Lysine GlyGly-modified sites in human HAP1 cells with and without USP18, untreated or exposed to interferon alpha

Trypsin digestion leaves a GlyGly remnant on lysines that carried ubiquitin, ISG15 or NEDD8, so antibody enrichment of these peptides maps modified sites without telling the three modifiers apart. USP18 is the main enzyme that strips ISG15 from proteins. Parental HAP1 cells and a USP18 knockout were compared untreated and after 48 h of interferon alpha-2a, a condition in which ISG15 conjugates build up heavily in the knockout.

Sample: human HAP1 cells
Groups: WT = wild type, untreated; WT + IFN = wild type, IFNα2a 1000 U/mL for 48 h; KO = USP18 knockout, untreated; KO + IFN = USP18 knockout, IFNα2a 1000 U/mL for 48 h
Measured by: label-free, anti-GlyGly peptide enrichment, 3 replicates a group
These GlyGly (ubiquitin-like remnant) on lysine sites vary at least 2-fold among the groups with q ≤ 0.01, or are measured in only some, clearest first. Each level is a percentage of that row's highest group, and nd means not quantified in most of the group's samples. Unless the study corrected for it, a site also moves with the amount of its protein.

GAPDH K117 (Glyceraldehyde-3-phosphate dehydrogenase) [P04406]  WT = 2, WT + IFN = 3, KO = nd, KO + IFN = 100
FLNA K43 (Filamin-A) [P21333]  WT = nd, WT + IFN = 2, KO = nd, KO + IFN = 100
EEF2 K275 (Elongation factor 2) [P13639]  WT = 4, WT + IFN = 5, KO = nd, KO + IFN = 100
HSP90AA1 K631 (Heat shock protein HSP 90-alpha) [P07900]  WT = nd, WT + IFN = 3, KO = nd, KO + IFN = 100
CLIC4 K199 (Chloride intracellular channel protein 4) [Q9Y696]  WT = 4, WT + IFN = 4, KO = 7, KO + IFN = 100
HSP90AB1 K354 (Heat shock protein HSP 90-beta) [P08238]  WT = nd, WT + IFN = 3, KO = nd, KO + IFN = 100
OAS2 K425 (2'-5'-oligoadenylate synthase 2) [P29728]  WT = nd, WT + IFN = 3, KO = nd, KO + IFN = 100
CCT2 K120 (T-complex protein 1 subunit beta) [P78371]  WT = nd, WT + IFN = 3, KO = nd, KO + IFN = 100
HSPD1 K130 (60 kDa heat shock protein, mitochondrial) [P10809]  WT = nd, WT + IFN = 3, KO = nd, KO + IFN = 100
PGAM1 K113 (Phosphoglycerate mutase 1) [P18669]  WT = 6, WT + IFN = 5, KO = nd, KO + IFN = 100
HSP90AB1 K438 (Heat shock protein HSP 90-beta) [P08238]  WT = nd, WT + IFN = 3, KO = nd, KO + IFN = 100
HSP90AB1 K607 (Heat shock protein HSP 90-beta) [P08238]  WT = 6, WT + IFN = 6, KO = nd, KO + IFN = 100
ATP13A1 K614 (Endoplasmic reticulum transmembrane helix translocase) [Q9HD20]  WT = 8, WT + IFN = 100, KO = nd, KO + IFN = 56
ACTG1 K61 (Actin, cytoplasmic 2) [P63261]  WT = 10, WT + IFN = 8, KO = 9, KO + IFN = 100
NONO K198 (Non-POU domain-containing octamer-binding protein) [Q15233]  WT = 9, WT + IFN = nd, KO = 6, KO + IFN = 100
PKM K135 (Pyruvate kinase PKM) [P14618]  WT = 8, WT + IFN = 10, KO = nd, KO + IFN = 100
RPL9 K28 (60S ribosomal protein L9) [P32969]  WT = 12, WT + IFN = 16, KO = 8, KO + IFN = 100
POLR1B K1095 (DNA-directed RNA polymerase I subunit RPA2) [Q9H9Y6]  WT = nd, WT + IFN = 6, KO = nd, KO + IFN = 100
GAPDH K194 (Glyceraldehyde-3-phosphate dehydrogenase) [P04406]  WT = nd, WT + IFN = 6, KO = nd, KO + IFN = 100
TUBB4B K252 (Tubulin beta-4B chain) [P68371]  WT = 11, WT + IFN = 13, KO = 28, KO + IFN = 100
ENO1 K64 (Alpha-enolase) [P06733]  WT = 15, WT + IFN = 12, KO = 19, KO + IFN = 100
TCP1 K126 (T-complex protein 1 subunit alpha) [P17987]  WT = 16, WT + IFN = 16, KO = 12, KO + IFN = 100
TUBA1B K338 (Tubulin alpha-1B chain) [P68363]  WT = 11, WT + IFN = 22, KO = 31, KO + IFN = 100
PKM K270 (Pyruvate kinase PKM) [P14618]  WT = nd, WT + IFN = 8, KO = nd, KO + IFN = 100
EZR K79 (Ezrin) [E7EQR4]  WT = 7, WT + IFN = 10, KO = 10, KO + IFN = 100
LDHA K76 (L-lactate dehydrogenase A chain) [P00338]  WT = 13, WT + IFN = nd, KO = 11, KO + IFN = 100
CCT7 K47 (T-complex protein 1 subunit eta) [Q99832]  WT = 100, WT + IFN = 60, KO = 68, KO + IFN = 14
ALDH9A1 K68 (4-trimethylaminobutyraldehyde dehydrogenase) [P49189]  WT = nd, WT + IFN = 10, KO = nd, KO + IFN = 100
HSPA8 K108 (Heat shock cognate 71 kDa protein) [P11142]  WT = 12, WT + IFN = 12, KO = 11, KO + IFN = 100
PKM K166 (Pyruvate kinase PKM) [P14618]  WT = nd, WT + IFN = 13, KO = 13, KO + IFN = 100
EIF4A1 K174 (Eukaryotic initiation factor 4A-I) [P60842]  WT = 13, WT + IFN = nd, KO = nd, KO + IFN = 100
EEF2 K272 (Elongation factor 2) [P13639]  WT = 19, WT + IFN = 18, KO = nd, KO + IFN = 100
MTHFD1 K588 (C-1-tetrahydrofolate synthase, cytoplasmic) [P11586]  WT = nd, WT + IFN = 13, KO = nd, KO + IFN = 100
H1-2 K90 (Histone H1.2) [P16403]  WT = 42, WT + IFN = 100, KO = 51, KO + IFN = 14
AHCY K46 (Adenosylhomocysteinase) [P23526]  WT = 15, WT + IFN = nd, KO = nd, KO + IFN = 100
H4C1 K32 (Histone H4) [P62805]  WT = 62, WT + IFN = 100, KO = 87, KO + IFN = 22
RPS2 K58 (Small ribosomal subunit protein uS5) [P15880]  WT = 77, WT + IFN = 100, KO = 73, KO + IFN = 21
HSP90AB1 K399 (Heat shock protein HSP 90-beta) [P08238]  WT = 32, WT + IFN = 29, KO = 22, KO + IFN = 100
H1-2 K34 (Histone H1.2) [P16403]  WT = 88, WT + IFN = 100, KO = 85, KO + IFN = 21
RAN K37 (GTP-binding nuclear protein Ran) [P62826]  WT = 19, WT + IFN = nd, KO = nd, KO + IFN = 100
HNRNPL K269 (Heterogeneous nuclear ribonucleoprotein L) [P14866]  WT = nd, WT + IFN = 14, KO = nd, KO + IFN = 100
VCP K211 (Transitional endoplasmic reticulum ATPase) [P55072]  WT = 35, WT + IFN = 28, KO = 19, KO + IFN = 100
PSMA6 K55 (Proteasome subunit alpha type) [P60900]  WT = 7, WT + IFN = 6, KO = 9, KO + IFN = 100
LAPTM4A K224 (Lysosomal-associated transmembrane protein 4A) [Q15012]  WT = 26, WT + IFN = 25, KO = 28, KO + IFN = 100
UBA1 K593 (Ubiquitin-like modifier-activating enzyme 1) [P22314]  WT = 30, WT + IFN = 25, KO = 25, KO + IFN = 100
GAPDH K259 (Glyceraldehyde-3-phosphate dehydrogenase) [P04406]  WT = nd, WT + IFN = 17, KO = 25, KO + IFN = 100
TUBA1B K394 (Tubulin alpha-1B chain) [P68363]  WT = nd, WT + IFN = 25, KO = 60, KO + IFN = 100
TRIM22 K138 (E3 ubiquitin-protein ligase TRIM22) [Q8IYM9]  WT = nd, WT + IFN = 20, KO = nd, KO + IFN = 100
ITM2A K37 (Integral membrane protein 2A) [O43736]  WT = 80, WT + IFN = 100, KO = 85, KO + IFN = 23
H1-2 K64 (Histone H1.2) [P16403]  WT = 83, WT + IFN = 100, KO = 89, KO + IFN = 29
BANF1 K72 (Barrier-to-autointegration factor) [O75531]  WT = 17, WT + IFN = nd, KO = nd, KO + IFN = 100
VCP K236 (Transitional endoplasmic reticulum ATPase) [P55072]  WT = nd, WT + IFN = nd, KO = 20, KO + IFN = 100
ENO1 K420 (Alpha-enolase) [P06733]  WT = nd, WT + IFN = 22, KO = nd, KO + IFN = 100
NCL K477 (Nucleolin) [P19338]  WT = 23, WT + IFN = 31, KO = 22, KO + IFN = 100
TIMM8B K80 (Mitochondrial import inner membrane translocase subunit Tim8 B) [Q9Y5J9]  WT = 30, WT + IFN = 93, KO = 100, KO + IFN = 81
PEG10 K136 (Retrotransposon-derived protein PEG10) [Q86TG7]  WT = 26, WT + IFN = nd, KO = 22, KO + IFN = 100
RPL18A K136 (Large ribosomal subunit protein eL20) [Q02543]  WT = 48, WT + IFN = 35, KO = 20, KO + IFN = 100
RPS3 K62 (Small ribosomal subunit protein uS3) [P23396]  WT = 80, WT + IFN = 100, KO = 47, KO + IFN = 26
HNRNPF K224 (Heterogeneous nuclear ribonucleoprotein F) [P52597]  WT = nd, WT + IFN = 21, KO = nd, KO + IFN = 100
RPL19 K180 (Ribosomal protein L19) [P84098]  WT = 100, WT + IFN = 73, KO = 87, KO + IFN = 12
MAGEE1 K871 (Melanoma-associated antigen E1) [Q9HCI5]  WT = nd, WT + IFN = 100, KO = nd, KO + IFN = 24
KCTD10 K25 (BTB/POZ domain-containing adapter for CUL3-mediated RhoA degradation protein 3) [Q9H3F6]  WT = 67, WT + IFN = 100, KO = 42, KO + IFN = 28
H3C1 K37 (Histone H3.1) [P68431]  WT = 30, WT + IFN = 100, KO = 88, KO + IFN = nd
H2BC5 K121 (Histone H2B type 1-D) [P58876]  WT = 100, WT + IFN = 70, KO = 39, KO + IFN = 25
USP9X K1627 (Ubiquitin carboxyl-terminal hydrolase 9X) [Q93008]  WT = 83, WT + IFN = nd, KO = 100, KO + IFN = 25
H3C1 K57 (Histone H3.1) [P68431]  WT = 32, WT + IFN = 42, KO = 50, KO + IFN = 100
RPL4 K364 (Large ribosomal subunit protein uL4) [P36578]  WT = 100, WT + IFN = 82, KO = 68, KO + IFN = 28
ERH K41 (Enhancer of rudimentary homolog) [P84090]  WT = 100, WT + IFN = 74, KO = 73, KO + IFN = 34
RPL4 K368 (Large ribosomal subunit protein uL4) [P36578]  WT = 100, WT + IFN = 81, KO = 71, KO + IFN = 26
RPS10 K138 (Small ribosomal subunit protein eS10) [P46783]  WT = 55, WT + IFN = 100, KO = 67, KO + IFN = 30
H2AX K120 (Histone H2AX) [P16104]  WT = 100, WT + IFN = 73, KO = 73, KO + IFN = 33
HNRNPA2B1 K59 (Heterogeneous nuclear ribonucleoproteins A2/B1) [P22626]  WT = 30, WT + IFN = nd, KO = 39, KO + IFN = 100
NEDD8 K48 (Ubiquitin-like protein NEDD8) [Q15843]  WT = 100, WT + IFN = 65, KO = 50, KO + IFN = 33
PABPC1 K95 (Polyadenylate-binding protein) [P11940]  WT = 30, WT + IFN = nd, KO = nd, KO + IFN = 100
H4C1 K9 (Histone H4) [P62805]  WT = 30, WT + IFN = 100, KO = 61, KO + IFN = 33
BAG2 K200 (BAG family molecular chaperone regulator 2) [O95816]  WT = nd, WT + IFN = 33, KO = nd, KO + IFN = 100
MIEF1 K68 (Mitochondrial dynamics protein MID51) [B0QY95]  WT = 96, WT + IFN = 100, KO = nd, KO + IFN = 32
CSDE1 K758 (Cold shock domain-containing protein E1) [O75534]  WT = nd, WT + IFN = 100, KO = 100, KO + IFN = 33
RPS27A K29 (Ubiquitin-ribosomal protein eS31 fusion protein) [P62979]  WT = 100, WT + IFN = 76, KO = 68, KO + IFN = 36
EIF3D K90 (Eukaryotic translation initiation factor 3 subunit D) [O15371]  WT = nd, WT + IFN = 30, KO = nd, KO + IFN = 100
MACROH2A1 K123 (Core histone macro-H2A.1) [O75367]  WT = 73, WT + IFN = 83, KO = 100, KO + IFN = 38
RPS10 K139 (Small ribosomal subunit protein eS10) [P46783]  WT = 57, WT + IFN = 100, KO = 68, KO + IFN = 31
HNRNPM K651 (Heterogeneous nuclear ribonucleoprotein M) [P52272]  WT = 34, WT + IFN = 90, KO = nd, KO + IFN = 100
PSMA4 K231 (Proteasome subunit alpha type-4) [P25789]  WT = 100, WT + IFN = 88, KO = 51, KO + IFN = 35
USP5 K423 (Ubiquitin carboxyl-terminal hydrolase 5) [P45974]  WT = 39, WT + IFN = 60, KO = 47, KO + IFN = 100
YWHAE K50 (14-3-3 protein epsilon) [P62258]  WT = 39, WT + IFN = 42, KO = nd, KO + IFN = 100
EEF1A1 K385 (Elongation factor 1-alpha 1) [P68104]  WT = 30, WT + IFN = 100, KO = 94, KO + IFN = nd
H1-2 K75 (Histone H1.2) [P16403]  WT = nd, WT + IFN = 100, KO = 68, KO + IFN = 28
HNRNPU K333 (Heterogeneous nuclear ribonucleoprotein U) [Q00839]  WT = nd, WT + IFN = nd, KO = 35, KO + IFN = 100
PSMA6 K45 (Proteasome subunit alpha type) [P60900]  WT = 37, WT + IFN = nd, KO = 37, KO + IFN = 100
SKP1 K155 (S-phase kinase-associated protein 1) [P63208]  WT = 100, WT + IFN = 61, KO = 41, KO + IFN = 35
LRBA K921 (Neurobeachin) [H0YAC6]  WT = nd, WT + IFN = 42, KO = 100, KO + IFN = 31
TRIM22 K44 (E3 ubiquitin-protein ligase TRIM22) [Q8IYM9]  WT = nd, WT + IFN = 35, KO = nd, KO + IFN = 100
ANXA2 K204 (Annexin A2) [P07355]  WT = 30, WT + IFN = 35, KO = nd, KO + IFN = 100
YWHAE K125 (14-3-3 protein epsilon) [P62258]  WT = 48, WT + IFN = 39, KO = 46, KO + IFN = 100
OTUB1 K84 (Ubiquitin thioesterase OTUB1) [Q96FW1]  WT = 54, WT + IFN = 45, KO = 39, KO + IFN = 100
H2BC5 K117 (Histone H2B type 1-D) [P58876]  WT = 100, WT + IFN = 99, KO = 99, KO + IFN = 42
RPS3 K141 (Small ribosomal subunit protein uS3) [P23396]  WT = 98, WT + IFN = 100, KO = 70, KO + IFN = 38
BTF3 K57 (Transcription factor BTF3) [P20290]  WT = 100, WT + IFN = 64, KO = 38, KO + IFN = nd
UBE2N K94 (Ubiquitin-conjugating enzyme E2 N) [P61088]  WT = 47, WT + IFN = 39, KO = 100, KO + IFN = 49
RPL13A K134 (60S ribosomal protein L13a) [P40429]  WT = 100, WT + IFN = 72, KO = 50, KO + IFN = 40
DHX9 K857 (ATP-dependent RNA helicase A) [Q08211]  WT = nd, WT + IFN = 36, KO = nd, KO + IFN = 100
PFN1 K126 (Profilin-1) [P07737]  WT = 100, WT + IFN = 66, KO = 75, KO + IFN = 41
MCM3 K435 (DNA replication licensing factor MCM3) [P25205]  WT = 78, WT + IFN = 41, KO = nd, KO + IFN = 100
GAPDH K263 (Glyceraldehyde-3-phosphate dehydrogenase) [P04406]  WT = 42, WT + IFN = 36, KO = 65, KO + IFN = 100
H2BC5 K47 (Histone H2B type 1-D) [P58876]  WT = 45, WT + IFN = 41, KO = 56, KO + IFN = 100
SAMHD1 K11 (Deoxynucleoside triphosphate triphosphohydrolase SAMHD1) [Q9Y3Z3]  WT = 54, WT + IFN = 100, KO = 37, KO + IFN = nd
RPL4 K374 (Large ribosomal subunit protein uL4) [P36578]  WT = 57, WT + IFN = 100, KO = 97, KO + IFN = 29
LRRC40 K37 (Leucine-rich repeat-containing protein 40) [Q9H9A6]  WT = 34, WT + IFN = nd, KO = nd, KO + IFN = 100
H2AC21 K120 (Histone H2A type 2-B) [Q8IUE6]  WT = 100, WT + IFN = 50, KO = 75, KO + IFN = 23
EPB41 K88 (Protein 4.1) [P11171]  WT = nd, WT + IFN = 39, KO = 100, KO + IFN = nd
USP22 K417 (Ubiquitin carboxyl-terminal hydrolase 22) [Q9UPT9]  WT = 96, WT + IFN = 78, KO = 100, KO + IFN = 35
H2BC5 K86 (Histone H2B type 1-D) [P58876]  WT = 100, WT + IFN = nd, KO = 69, KO + IFN = 36
UBE2N K92 (Ubiquitin-conjugating enzyme E2 N) [P61088]  WT = nd, WT + IFN = 37, KO = 100, KO + IFN = 74
CCT8 K235 (T-complex protein 1 subunit theta) [P50990]  WT = nd, WT + IFN = nd, KO = 37, KO + IFN = 100
UBE2N K82 (Ubiquitin-conjugating enzyme E2 N) [P61088]  WT = 71, WT + IFN = 48, KO = 100, KO + IFN = 53
SCAMP3 K74 (Secretory carrier-associated membrane protein 3) [O14828]  WT = 45, WT + IFN = 100, KO = nd, KO + IFN = 79
CUL5 K724 (Cullin-5) [Q93034]  WT = 100, WT + IFN = 69, KO = 45, KO + IFN = nd
UBE2D3 K128 (Ubiquitin-conjugating enzyme E2 D3) [P61077]  WT = 100, WT + IFN = 50, KO = 38, KO + IFN = nd
EIF3M K324 (Eukaryotic translation initiation factor 3 subunit M) [Q7L2H7]  WT = nd, WT + IFN = 100, KO = 69, KO + IFN = 40
RPS27A K113 (Ubiquitin-ribosomal protein eS31 fusion protein) [P62979]  WT = 100, WT + IFN = 66, KO = 79, KO + IFN = 46
RTL8C K86 (Retrotransposon Gag-like protein 8C) [A6ZKI3]  WT = 99, WT + IFN = 80, KO = 100, KO + IFN = 46
SRSF3 K85 (Serine/arginine-rich splicing factor 3) [P84103]  WT = 100, WT + IFN = 48, KO = 43, KO + IFN = nd
PSMA6 K102 (Proteasome subunit alpha type) [P60900]  WT = 43, WT + IFN = nd, KO = nd, KO + IFN = 100
KCTD10 K32 (BTB/POZ domain-containing adapter for CUL3-mediated RhoA degradation protein 3) [Q9H3F6]  WT = 97, WT + IFN = 100, KO = 66, KO + IFN = 41
RPL23A K115 (60S ribosomal protein L23a) [P62750]  WT = nd, WT + IFN = 46, KO = nd, KO + IFN = 100
H2BC12 K121 (Histone H2B type 1-K) [O60814]  WT = 67, WT + IFN = 68, KO = 100, KO + IFN = 47
RAB11FIP5 K586 (Rab11 family-interacting protein 5) [Q9BXF6]  WT = nd, WT + IFN = nd, KO = 100, KO + IFN = 38
TRAFD1 K129 (TRAF-type zinc finger domain-containing protein 1) [O14545]  WT = 61, WT + IFN = 45, KO = nd, KO + IFN = 100
IGF2BP1 K223 (Insulin-like growth factor 2 mRNA-binding protein 1) [Q9NZI8]  WT = nd, WT + IFN = 42, KO = nd, KO + IFN = 100
H3C1 K15 (Histone H3.1) [P68431]  WT = 46, WT + IFN = 100, KO = 49, KO + IFN = nd
VARS K351 (Valine--tRNA ligase) [A0A140T936]  WT = 46, WT + IFN = nd, KO = 100, KO + IFN = nd
ATXN10 K262 (Ataxin-10) [Q9UBB4]  WT = nd, WT + IFN = nd, KO = 100, KO + IFN = 44
RPL30 K26 (Large ribosomal subunit protein eL30) [P62888]  WT = 50, WT + IFN = 100, KO = 54, KO + IFN = 68
PPP2R1A K188 (Serine/threonine-protein phosphatase 2A 65 kDa regulatory subunit A alpha isoform) [P30153]  WT = 56, WT + IFN = 50, KO = 62, KO + IFN = 100
OLA1 K190 (Obg-like ATPase 1) [Q9NTK5]  WT = nd, WT + IFN = nd, KO = 44, KO + IFN = 100
ARIH1 K439 (E3 ubiquitin-protein ligase ARIH1) [Q9Y4X5]  WT = 100, WT + IFN = 72, KO = 75, KO + IFN = 43
CCDC50 K129 (Coiled-coil domain-containing protein 50) [Q8IVM0]  WT = 43, WT + IFN = 52, KO = 100, KO + IFN = 71
VCP K696 (Transitional endoplasmic reticulum ATPase) [P55072]  WT = nd, WT + IFN = nd, KO = 46, KO + IFN = 100
CFAP43 K939 and/or K949 (Cilia- and flagella-associated protein 43) [Q8NDM7]  WT = nd, WT + IFN = nd, KO = 100, KO + IFN = 42
MATR3 K491 (Matrin-3) [P43243]  WT = 56, WT + IFN = 47, KO = nd, KO + IFN = 100
RPS3A K46 (Small ribosomal subunit protein eS1) [P61247]  WT = 76, WT + IFN = 76, KO = 47, KO + IFN = 100
RPL24 K131 (Large ribosomal subunit protein eL24) [P83731]  WT = 63, WT + IFN = 100, KO = 46, KO + IFN = nd
DNAJA1 K144 (DnaJ homolog subfamily A member 1) [P31689]  WT = 44, WT + IFN = nd, KO = 100, KO + IFN = nd
ATXN3 K206 (Ataxin-3) [P54252]  WT = 100, WT + IFN = nd, KO = 47, KO + IFN = nd
NIFK K158 (MKI67 FHA domain-interacting nucleolar phosphoprotein) [Q9BYG3]  WT = 49, WT + IFN = 100, KO = nd, KO + IFN = nd
EIF4A1 K369 (Eukaryotic initiation factor 4A-I) [P60842]  WT = nd, WT + IFN = 50, KO = 72, KO + IFN = 100
H2BC4 K6 (Histone H2B type 1-C/E/F/G/I) [P62807]  WT = 40, WT + IFN = nd, KO = 100, KO + IFN = 68
HNRNPK K405 (Heterogeneous nuclear ribonucleoprotein K) [P61978]  WT = 100, WT + IFN = 65, KO = 55, KO + IFN = 47
RPS17 K19 (Small ribosomal subunit protein eS17) [P08708]  WT = 94, WT + IFN = 100, KO = nd, KO + IFN = 49
MFSD1 K460 (Lysosomal dipeptide transporter MFSD1) [Q9H3U5]  WT = 73, WT + IFN = 100, KO = nd, KO + IFN = 49
ASXH1 K346 (Putative Polycomb group protein ASXL1) [Q76L82]  WT = nd, WT + IFN = nd, KO = 50, KO + IFN = 100
PSMC2 K356 (26S proteasome regulatory subunit 7) [P35998]  WT = 50, WT + IFN = 48, KO = 100, KO + IFN = nd

Sites on abundant cytoplasmic proteins such as GAPDH, pyruvate kinase, enolase, HSP90, the chaperonin subunits CCT2 and TCP1, elongation factor 2 and tubulins rise sharply in knockout cells given interferon. This fits the broad, largely co-translational ISGylation of newly made proteins that accumulates when USP18 is missing, though the remnant could also come from ubiquitin. The interferon-induced OAS2 is also modified in this condition, while histone sites tend to be lower in it.